# Phosphorylation sites in human A549-ACE2 cells 6 and 24 hours after mock or SARS-CoV-2 infection (rows 1–218 of 437)

A549 lung adenocarcinoma cells engineered to express ACE2, the SARS-CoV-2 entry receptor, were mock-treated or infected with SARS-CoV-2 at a multiplicity of infection of 3. They were harvested 6 and 24 hours later. Phosphopeptides were enriched from whole-cell digests and quantified label-free, so each row is a phosphorylation site. Viral protein sites were searched alongside the human proteome.

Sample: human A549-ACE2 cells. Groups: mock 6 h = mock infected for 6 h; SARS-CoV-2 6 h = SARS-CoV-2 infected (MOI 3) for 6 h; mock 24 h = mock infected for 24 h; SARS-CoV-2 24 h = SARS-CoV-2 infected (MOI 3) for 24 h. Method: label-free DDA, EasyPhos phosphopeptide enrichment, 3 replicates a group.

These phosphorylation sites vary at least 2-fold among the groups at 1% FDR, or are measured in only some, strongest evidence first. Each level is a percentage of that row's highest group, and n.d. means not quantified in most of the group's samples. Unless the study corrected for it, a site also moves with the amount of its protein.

Gene	Site	Protein id	Description	Organism	mock 6 h	SARS-CoV-2 6 h	mock 24 h	SARS-CoV-2 24 h
TOMM22	S15	Q9NS69	Mitochondrial import receptor subunit TOM22 homolog	Homo sapiens	4	7	9	100
TSC2	S1387	P49815	Tuberin	Homo sapiens	2	n.d.	100	n.d.
CEP131	S105	Q9UPN4	Centrosomal protein of 131 kDa	Homo sapiens	8	6	100	3
DYNC1LI1	T513	Q9Y6G9	Cytoplasmic dynein 1 light intermediate chain 1	Homo sapiens	4	24	6	100
CDCA2	S470	Q69YH5	Cell division cycle-associated protein 2	Homo sapiens	7	5	100	4
LARP1	S517	Q6PKG0	La-related protein 1	Homo sapiens	94	100	7	85
RACGAP1	S157	Q9H0H5	Rac GTPase-activating protein 1	Homo sapiens	3	89	98	100
LARP7	S299	Q4G0J3	La-related protein 7	Homo sapiens	7	23	5	100
BCOR	S571	Q6W2J9	BCL-6 corepressor	Homo sapiens	87	13	100	8
M	S212	P0DTC5	Membrane protein	Severe acute respiratory syndrome coronavirus 2	n.d.	5	n.d.	100
ARHGAP1	S51	Q07960	Rho GTPase-activating protein 1	Homo sapiens	8	10	10	100
CLN6	S31	Q9NWW5	Ceroid-lipofuscinosis neuronal protein 6	Homo sapiens	23	25	10	100
SPECC1L	S171	Q69YQ0	Cytospin-A	Homo sapiens	20	21	8	100
RACGAP1	S154	Q9H0H5	Rac GTPase-activating protein 1	Homo sapiens	3	n.d.	100	n.d.
SPAG9	T217	O60271	C-Jun-amino-terminal kinase-interacting protein 4	Homo sapiens	5	5	100	11
POLR3C	S205	Q9BUI4	DNA-directed RNA polymerase III subunit RPC3	Homo sapiens	7	n.d.	n.d.	100
RPS6	S235	P62753	Small ribosomal subunit protein eS6	Homo sapiens	98	100	15	54
RRAGC	S2	Q9HB90	Ras-related GTP-binding protein C	Homo sapiens	10	9	100	88
MTDH	S298	Q86UE4	Protein LYRIC	Homo sapiens	15	28	53	100
TMPO	T74	P42166	Lamina-associated polypeptide 2, isoform alpha	Homo sapiens	10	80	100	5
AKR1C3	S129	P42330	Aldo-keto reductase family 1 member C3	Homo sapiens	9	10	n.d.	100
TAGLN2	S163	P37802	Transgelin-2	Homo sapiens	14	18	35	100
RBM7	S136	Q9Y580	RNA-binding protein 7	Homo sapiens	13	25	56	100
CASC3	S126	O15234	Protein CASC3	Homo sapiens	100	9	n.d.	n.d.
TMPO	S184	P42167	Lamina-associated polypeptide 2, isoforms beta/gamma	Homo sapiens	5	82	65	100
SZRD1	S107	Q7Z422	SUZ RNA-binding domain-containing	Homo sapiens	21	36	16	100
NDRG1	S336	Q92597	Protein NDRG1	Homo sapiens	100	20	71	9
EDC4	S729	Q6P2E9	Enhancer of mRNA-decapping protein 4	Homo sapiens	11	n.d.	100	18
ALDOA	S46	P04075	Fructose-bisphosphate aldolase A	Homo sapiens	n.d.	11	n.d.	100
LARP7	S298	Q4G0J3	La-related protein 7	Homo sapiens	n.d.	23	5	100
MAPK14	Y182	Q16539	Mitogen-activated protein kinase 14	Homo sapiens	18	24	48	100
PPP1R12A	S299	O14974	Protein phosphatase 1 regulatory subunit 12A	Homo sapiens	19	34	14	100
PACS1	S531	Q6VY07	Phosphofurin acidic cluster sorting protein 1	Homo sapiens	88	12	100	78
MAP1B	S1852	P46821	Microtubule-associated protein 1B	Homo sapiens	15	30	40	100
RHBDF2	S90	Q6PJF5	Inactive rhomboid protein 2	Homo sapiens	16	40	54	100
NUP214	S1023	P35658	Nuclear pore complex protein Nup214	Homo sapiens	15	23	30	100
MARCKSL1	T148	P49006	MARCKS-related protein	Homo sapiens	13	23	26	100
ENAH	S125	Q8N8S7	Protein enabled homolog	Homo sapiens	14	29	83	100
KCTD12	T196	Q96CX2	BTB/POZ domain-containing protein KCTD12	Homo sapiens	n.d.	13	23	100
MAP4	S928	P27816	Microtubule-associated protein 4	Homo sapiens	15	23	62	100
NOLC1	S397	Q14978	Nucleolar and coiled-body phosphoprotein 1	Homo sapiens	42	100	17	16
MYCBP2	S3931 and/or S3932	O75592	E3 ubiquitin-protein ligase MYCBP2	Homo sapiens	20	26	21	100
MAPK14	T180	Q16539	Mitogen-activated protein kinase 14	Homo sapiens	18	24	48	100
ACIN1	S240	Q9UKV3	Apoptotic chromatin condensation inducer in the nucleus	Homo sapiens	69	100	16	31
N	S79	P0DTC9	Nucleoprotein	Severe acute respiratory syndrome coronavirus 2	n.d.	16	n.d.	100
DDX47	S9	Q9H0S4	Probable ATP-dependent RNA helicase DDX47	Homo sapiens	12	n.d.	13	100
BCL9L	S118	Q86UU0	B-cell CLL/lymphoma 9-like protein	Homo sapiens	19	45	18	100
RPS6	S247	P62753	Small ribosomal subunit protein eS6	Homo sapiens	100	77	17	34
FAM234B	S33	A2RU67	Protein FAM234B	Homo sapiens	21	10	100	28
EDC4	S741	Q6P2E9	Enhancer of mRNA-decapping protein 4	Homo sapiens	n.d.	12	100	19
EPN1	T470	Q9Y6I3	Epsin-1	Homo sapiens	33	14	100	50
HSPB1	S82	P04792	Heat shock protein beta-1	Homo sapiens	21	42	40	100
ANLN	S792	Q9NQW6	Anillin	Homo sapiens	17	31	23	100
N	S206	P0DTC9	Nucleoprotein	Severe acute respiratory syndrome coronavirus 2	n.d.	10	n.d.	100
SEC31A	S532	O94979	Protein transport protein Sec31A	Homo sapiens	23	26	27	100
PPP1R9B	S100	Q96SB3	Neurabin-2	Homo sapiens	17	27	39	100
MSANTD4	S101 and/or S106	Q8NCY6	Myb/SANT-like DNA-binding domain-containing protein 4	Homo sapiens	9	n.d.	100	n.d.
RPS6	S244	P62753	Small ribosomal subunit protein eS6	Homo sapiens	100	100	15	49
PALLD	S893	Q8WX93	Palladin	Homo sapiens	36	57	19	100
RAD23B	T155	P54727	UV excision repair protein RAD23 homolog B	Homo sapiens	15	21	20	100
ACIN1	S243	Q9UKV3	Apoptotic chromatin condensation inducer in the nucleus	Homo sapiens	67	100	17	39
HTT	S1874	P42858	Huntingtin	Homo sapiens	n.d.	22	19	100
AKAP12	S286	Q02952	A-kinase anchor protein 12	Homo sapiens	22	34	19	100
KRT8	S43	P05787	Keratin, type II cytoskeletal 8	Homo sapiens	23	35	22	100
ASF1A	S175	Q9Y294	Histone chaperone ASF1A	Homo sapiens	17	100	13	44
CAMSAP3	S434	Q9P1Y5	Calmodulin-regulated spectrin-associated protein 3	Homo sapiens	22	35	60	100
PVR	S406	P15151	Poliovirus receptor	Homo sapiens	n.d.	13	n.d.	100
MORC2	S743	Q9Y6X9	ATPase MORC2	Homo sapiens	14	39	17	100
PLEKHA5	S937	Q9HAU0	Pleckstrin homology domain-containing family A member 5	Homo sapiens	21	30	83	100
RHBDF2	S325 and/or S328	Q6PJF5	Inactive rhomboid protein 2	Homo sapiens	24	65	38	100
N	S201	P0DTC9	Nucleoprotein	Severe acute respiratory syndrome coronavirus 2	n.d.	10	n.d.	100
ATXN2L	S111	Q8WWM7	Ataxin-2-like protein	Homo sapiens	22	32	24	100
HSP90B1	S306	P14625	Endoplasmin	Homo sapiens	19	19	41	100
NUP214	T434	P35658	Nuclear pore complex protein Nup214	Homo sapiens	n.d.	39	13	100
BCL10	S138	O95999	B-cell lymphoma/leukemia 10	Homo sapiens	19	27	25	100
NUP88	S35	Q99567	Nuclear pore complex protein Nup88	Homo sapiens	18	26	21	100
MCRIP2	S78	Q9BUT9	MAPK regulated corepressor interacting protein 2	Homo sapiens	17	37	60	100
CAMSAP2	S862	Q08AD1	Calmodulin-regulated spectrin-associated protein 2	Homo sapiens	n.d.	31	19	100
SMC3	S1065	Q9UQE7	Structural maintenance of chromosomes protein 3	Homo sapiens	16	25	19	100
SUMO3/SUMO2	S27	P55854	Small ubiquitin-related modifier 3	Homo sapiens	28	27	32	100
INO80	S47 and/or S48	Q9ULG1	Chromatin-remodeling ATPase INO80	Homo sapiens	20	16	100	n.d.
TRRAP	S2077	Q9Y4A5	Transformation/transcription domain-associated protein	Homo sapiens	20	33	76	100
SNX2	S119	O60749	Sorting nexin-2	Homo sapiens	20	21	45	100
KRT18	S7	P05783	Keratin, type I cytoskeletal 18	Homo sapiens	65	90	22	100
RBBP6	S1644	Q7Z6E9	E3 ubiquitin-protein ligase RBBP6	Homo sapiens	n.d.	100	66	13
LSM14A	S178	Q8ND56	Protein LSM14 homolog A	Homo sapiens	24	48	83	100
KTN1	S1313	Q86UP2	Kinectin	Homo sapiens	27	30	27	100
UIMC1	S101	Q96RL1	BRCA1-A complex subunit RAP80	Homo sapiens	n.d.	20	n.d.	100
COG1	S548	Q8WTW3	Conserved oligomeric Golgi complex subunit 1	Homo sapiens	n.d.	27	24	100
NF1	S2543	P21359	Neurofibromin	Homo sapiens	23	37	39	100
NASP	S421	P49321	Nuclear autoantigenic sperm protein	Homo sapiens	23	27	25	100
IWS1	S377	Q96ST2	Protein IWS1 homolog	Homo sapiens	94	100	17	47
NHSL1	T1392	Q5SYE7	NHS-like protein 1	Homo sapiens	n.d.	21	87	100
KLC1	S162	Q07866	Kinesin light chain 1	Homo sapiens	24	27	27	100
SZT2	S1819	Q5T011	KICSTOR complex protein SZT2	Homo sapiens	24	20	100	29
PTPN12	S435	Q05209	Tyrosine-protein phosphatase non-receptor type 12	Homo sapiens	27	48	79	100
SSR3	S105	Q9UNL2	Translocon-associated protein subunit gamma	Homo sapiens	22	39	21	100
NUP188	S1717	Q5SRE5	Nucleoporin NUP188	Homo sapiens	27	37	22	100
PNN	S66	Q9H307	Pinin	Homo sapiens	22	49	98	100
TBC1D5	S544	Q92609	TBC1 domain family member 5	Homo sapiens	21	33	27	100
CIC	S2282	Q96RK0	Protein capicua homolog	Homo sapiens	16	25	100	26
N	S194 and/or S197	P0DTC9	Nucleoprotein	Severe acute respiratory syndrome coronavirus 2	n.d.	19	n.d.	100
KHSRP	S181	Q92945	Far upstream element-binding protein 2	Homo sapiens	27	28	31	100
AMOT	T840 and/or S842	Q4VCS5	Angiomotin	Homo sapiens	22	29	64	100
ZNF326	S478	Q5BKZ1	DBIRD complex subunit ZNF326	Homo sapiens	22	26	38	100
MDC1	S397	Q14676	Mediator of DNA damage checkpoint protein 1	Homo sapiens	21	16	100	n.d.
MAP1B	S1154	P46821	Microtubule-associated protein 1B	Homo sapiens	n.d.	n.d.	20	100
COPA	S402	P53621	Coatomer subunit alpha	Homo sapiens	n.d.	35	22	100
SQSTM1	S361	Q13501	Sequestosome-1	Homo sapiens	20	29	n.d.	100
PAFAH1B2	S2	P68402	Platelet-activating factor acetylhydrolase IB subunit alpha2	Homo sapiens	33	34	29	100
MAP1B	S1389	P46821	Microtubule-associated protein 1B	Homo sapiens	31	35	29	100
RANBP2/RGPD4	S2280	P49792	E3 SUMO-protein ligase RanBP2	Homo sapiens	74	100	25	42
LARP4B	S731	Q92615	La-related protein 4B	Homo sapiens	100	81	18	54
FUNDC2	S151	Q9BWH2	FUN14 domain-containing protein 2	Homo sapiens	31	58	26	100
CARMIL1	S1291	Q5VZK9	F-actin-uncapping protein LRRC16A	Homo sapiens	18	45	35	100
AMOT	S309	Q4VCS5	Angiomotin	Homo sapiens	50	19	100	29
DYNC1LI1	S510	Q9Y6G9	Cytoplasmic dynein 1 light intermediate chain 1	Homo sapiens	20	25	26	100
BCL7C	T118	Q8WUZ0	B-cell CLL/lymphoma 7 protein family member C	Homo sapiens	22	17	100	40
AKIRIN2	S21	Q53H80	Akirin-2	Homo sapiens	21	23	100	n.d.
EPB41	S542	P11171	Protein 4.1	Homo sapiens	41	100	49	26
BCL9L	S947	Q86UU0	B-cell CLL/lymphoma 9-like protein	Homo sapiens	33	42	25	100
HSF1	S326	Q00613	Heat shock factor protein 1	Homo sapiens	27	100	18	29
SZT2	S1825	Q5T011	KICSTOR complex protein SZT2	Homo sapiens	24	24	100	28
JUNB	S259	P17275	Transcription factor JunB	Homo sapiens	50	100	19	91
HSPA4	T538	P34932	Heat shock 70 kDa protein 4	Homo sapiens	33	29	40	100
SERBP1	S63	Q8NC51	SERPINE1 mRNA-binding protein 1	Homo sapiens	20	37	30	100
SFT2D1	S9	Q8WV19	Vesicle transport protein SFT2A	Homo sapiens	23	39	71	100
LEMD3	S141	Q9Y2U8	Inner nuclear membrane protein Man1	Homo sapiens	21	32	75	100
RIC1	S1017	Q4ADV7	Guanine nucleotide exchange factor subunit RIC1	Homo sapiens	24	48	48	100
CAMSAP3	S431	Q9P1Y5	Calmodulin-regulated spectrin-associated protein 3	Homo sapiens	27	43	68	100
DOCK5	S1789	Q9H7D0	Dedicator of cytokinesis protein 5	Homo sapiens	28	51	25	100
RNF214	S497	Q8ND24	RING finger protein 214	Homo sapiens	n.d.	n.d.	100	17
DYNC1LI1	S516	Q9Y6G9	Cytoplasmic dynein 1 light intermediate chain 1	Homo sapiens	22	25	27	100
MAP1B	S1378	P46821	Microtubule-associated protein 1B	Homo sapiens	30	43	30	100
TLK2	S117	Q86UE8	Serine/threonine-protein kinase tousled-like 2	Homo sapiens	19	100	20	55
CARMIL1	S1288	Q5VZK9	F-actin-uncapping protein LRRC16A	Homo sapiens	23	36	40	100
RIF1	S1873 and/or S1876	Q5UIP0	Telomere-associated protein RIF1	Homo sapiens	32	59	33	100
ZMYND8	S460	Q9ULU4	MYND-type zinc finger-containing chromatin reader ZMYND8	Homo sapiens	25	85	100	35
PLCB3	S537	Q01970	1-phosphatidylinositol 4,5-bisphosphate phosphodiesterase beta-3	Homo sapiens	25	34	41	100
ZMYND8	S465	Q9ULU4	MYND-type zinc finger-containing chromatin reader ZMYND8	Homo sapiens	25	85	100	80
DBN1	S342	Q16643	Drebrin	Homo sapiens	25	n.d.	21	100
NEFM	S628 and/or S633	P07197	Neurofilament medium polypeptide	Homo sapiens	72	100	27	37
PDS5B	S1182	Q9NTI5	Sister chromatid cohesion protein PDS5 homolog B	Homo sapiens	19	41	31	100
PDCD4	S94	Q53EL6	Programmed cell death protein 4	Homo sapiens	61	32	100	39
N	T198	P0DTC9	Nucleoprotein	Severe acute respiratory syndrome coronavirus 2	n.d.	22	n.d.	100
NUCKS1	S73	Q9H1E3	Nuclear ubiquitous casein and cyclin-dependent kinase substrate 1	Homo sapiens	100	98	24	94
ARGLU1	S60	Q9NWB6	Arginine and glutamate-rich protein 1	Homo sapiens	100	18	20	n.d.
RAD9A	S336 and/or S341	Q99638	Cell cycle checkpoint control protein RAD9A	Homo sapiens	68	49	100	26
FLVCR1	S536	Q9Y5Y0	Choline/ethanolamine transporter FLVCR1	Homo sapiens	n.d.	n.d.	18	100
C2orf49	S189	Q9BVC5	Ashwin	Homo sapiens	31	33	32	100
NUCKS1	S113	Q9H1E3	Nuclear ubiquitous casein and cyclin-dependent kinase substrate 1	Homo sapiens	28	27	100	56
BLTP3B	S953	A0JNW5	Bridge-like lipid transfer protein family member 3B	Homo sapiens	26	36	100	71
MAP4	S507	P27816	Microtubule-associated protein 4	Homo sapiens	27	29	23	100
RPS6	T241	P62753	Small ribosomal subunit protein eS6	Homo sapiens	100	48	37	21
SMG1	T3573	Q96Q15	Serine/threonine-protein kinase SMG1	Homo sapiens	64	100	71	31
NUP188	S1709	Q5SRE5	Nucleoporin NUP188	Homo sapiens	24	33	20	100
DIDO1	S1456	Q9BTC0	Death-inducer obliterator 1	Homo sapiens	30	48	30	100
CEP131	S47	Q9UPN4	Centrosomal protein of 131 kDa	Homo sapiens	30	62	58	100
DOCK7	S898	Q96N67	Dedicator of cytokinesis protein 7	Homo sapiens	n.d.	n.d.	20	100
C1orf226	S18	A1L170	Uncharacterized protein C1orf226	Homo sapiens	26	26	100	58
AHNAK	S135	Q09666	Neuroblast differentiation-associated protein AHNAK	Homo sapiens	47	63	28	100
LSM14A	S183	Q8ND56	Protein LSM14 homolog A	Homo sapiens	32	56	89	100
SEC22B	S177	O75396	Vesicle-trafficking protein SEC22b	Homo sapiens	n.d.	n.d.	20	100
TNIP1	S627	Q15025	TNFAIP3-interacting protein 1	Homo sapiens	28	38	31	100
NUCKS1	S75	Q9H1E3	Nuclear ubiquitous casein and cyclin-dependent kinase substrate 1	Homo sapiens	100	98	26	94
LIMD1	S316	Q9UGP4	LIM domain-containing protein 1	Homo sapiens	27	36	59	100
KLC2	S151	Q9H0B6	Kinesin light chain 2	Homo sapiens	33	28	n.d.	100
RMDN3	S46	Q96TC7	Regulator of microtubule dynamics protein 3	Homo sapiens	29	n.d.	38	100
MARCKS	S101	P29966	Myristoylated alanine-rich C-kinase substrate	Homo sapiens	41	42	33	100
PCIF1	T150	Q9H4Z3	mRNA (2'-O-methyladenosine-N(6)-)-methyltransferase	Homo sapiens	27	41	58	100
SCAMP3	S76	O14828	Secretory carrier-associated membrane protein 3	Homo sapiens	37	41	30	100
RANBP2/RGPD4	S2276	P49792	E3 SUMO-protein ligase RanBP2	Homo sapiens	74	100	29	42
GORASP2	T225	Q9H8Y8	Golgi reassembly-stacking protein 2	Homo sapiens	24	41	23	100
DPYSL2	T521	Q16555	Dihydropyrimidinase-related protein 2	Homo sapiens	n.d.	100	n.d.	20
TRIP12	S1317 and/or S1322	Q14669	E3 ubiquitin-protein ligase TRIP12	Homo sapiens	22	96	100	87
CLSPN	S1012	Q9HAW4	Claspin	Homo sapiens	100	85	34	23
NIFK	S247	Q9BYG3	MKI67 FHA domain-interacting nucleolar phosphoprotein	Homo sapiens	30	35	60	100
SQSTM1	S272	Q13501	Sequestosome-1	Homo sapiens	86	99	35	100
SPTBN1	S2319	Q01082	Spectrin beta chain, non-erythrocytic 1	Homo sapiens	45	32	100	27
SGTB	S297	Q96EQ0	Small glutamine-rich tetratricopeptide repeat-containing protein beta	Homo sapiens	55	65	29	100
COPA	S173	P53621	Coatomer subunit alpha	Homo sapiens	36	37	34	100
WASF2	S293	Q9Y6W5	Actin-binding protein WASF2	Homo sapiens	60	79	25	100
EIF4B	S445	P23588	Eukaryotic translation initiation factor 4B	Homo sapiens	77	100	33	67
ENSA	S2	O43768	Alpha-endosulfine	Homo sapiens	40	38	30	100
TBC1D10B	S707	Q4KMP7	TBC1 domain family member 10B	Homo sapiens	23	54	36	100
DCAF6	S336	Q58WW2	DDB1- and CUL4-associated factor 6	Homo sapiens	34	50	47	100
PCIF1	S144	Q9H4Z3	mRNA (2'-O-methyladenosine-N(6)-)-methyltransferase	Homo sapiens	27	41	58	100
MOV10	S815	Q9HCE1	Helicase MOV-10	Homo sapiens	n.d.	100	n.d.	23
RBM34	S14	P42696	RNA-binding protein 34	Homo sapiens	70	82	35	100
MAP1B	S1208	P46821	Microtubule-associated protein 1B	Homo sapiens	31	35	35	100
SPTBN1	T2320	Q01082	Spectrin beta chain, non-erythrocytic 1	Homo sapiens	60	34	100	27
MAP4	S510	P27816	Microtubule-associated protein 4	Homo sapiens	29	39	33	100
PPP1R7	S12	Q15435	Protein phosphatase 1 regulatory subunit 7	Homo sapiens	27	30	n.d.	100
PDCD4	S76	Q53EL6	Programmed cell death protein 4	Homo sapiens	100	39	45	27
BCL9L	S942	Q86UU0	B-cell CLL/lymphoma 9-like protein	Homo sapiens	n.d.	23	n.d.	100
PCM1	S93	Q15154	Pericentriolar material 1 protein	Homo sapiens	31	53	71	100
PI4K2A	S462	Q9BTU6	Phosphatidylinositol 4-kinase type 2-alpha	Homo sapiens	59	100	25	86
TRAPPC10	S708	P48553	Trafficking protein particle complex subunit 10	Homo sapiens	31	50	45	100
CDK12	T893	Q9NYV4	Cyclin-dependent kinase 12	Homo sapiens	68	84	28	100
NEFM	S680	P07197	Neurofilament medium polypeptide	Homo sapiens	68	100	25	47
SQSTM1	T269	Q13501	Sequestosome-1	Homo sapiens	100	99	33	85
CTTNBP2NL	S563 and/or S568	Q9P2B4	CTTNBP2 N-terminal-like protein	Homo sapiens	62	61	30	100
ABL2	S820	P42684	Tyrosine-protein kinase ABL2	Homo sapiens	30	50	70	100
PSMD11	S14	O00231	26S proteasome non-ATPase regulatory subunit 11	Homo sapiens	n.d.	30	51	100
NELFE	S115	P18615	Negative elongation factor E	Homo sapiens	37	48	81	100
GIT1	S362	Q9Y2X7	ARF GTPase-activating protein GIT1	Homo sapiens	n.d.	38	32	100
RPS6KA3	T365	P51812	Ribosomal protein S6 kinase alpha-3	Homo sapiens	54	83	32	100
EPB41L3	S460	Q9Y2J2	Band 4.1-like protein 3	Homo sapiens	94	76	100	28
MYCBP2	T2683	O75592	E3 ubiquitin-protein ligase MYCBP2	Homo sapiens	36	38	44	100
SLC35B2	S427	Q8TB61	Adenosine 3'-phospho 5'-phosphosulfate transporter 1	Homo sapiens	52	44	33	100
CAV2	Y19	P51636	Caveolin-2	Homo sapiens	60	100	30	65
PARD3	S695	Q8TEW0	Partitioning defective 3 homolog	Homo sapiens	35	46	23	100
SQSTM1	S355	Q13501	Sequestosome-1	Homo sapiens	43	47	25	100
RAD23B	S160	P54727	UV excision repair protein RAD23 homolog B	Homo sapiens	44	41	35	100
CLSPN	S1020	Q9HAW4	Claspin	Homo sapiens	66	100	40	27
VPS35	S7	Q96QK1	Vacuolar protein sorting-associated protein 35	Homo sapiens	38	34	28	100
GAPVD1	S902	Q14C86	GTPase-activating protein and VPS9 domain-containing protein 1	Homo sapiens	28	52	65	100
EPS15	S796	P42566	Epidermal growth factor receptor substrate 15	Homo sapiens	33	41	73	100

The viral membrane protein M phosphorylated at S212 is highest in infected cells at 24 hours, and p38 MAPK (MAPK14) activation-loop Y182 also rises most at that time. RPS6 S235 and LARP1 S517 fall between the 6 and 24 hour mock samples, a sign that mTOR-related signalling shifts with time in culture. Infected cells are therefore best compared with mock cells harvested at the same time point.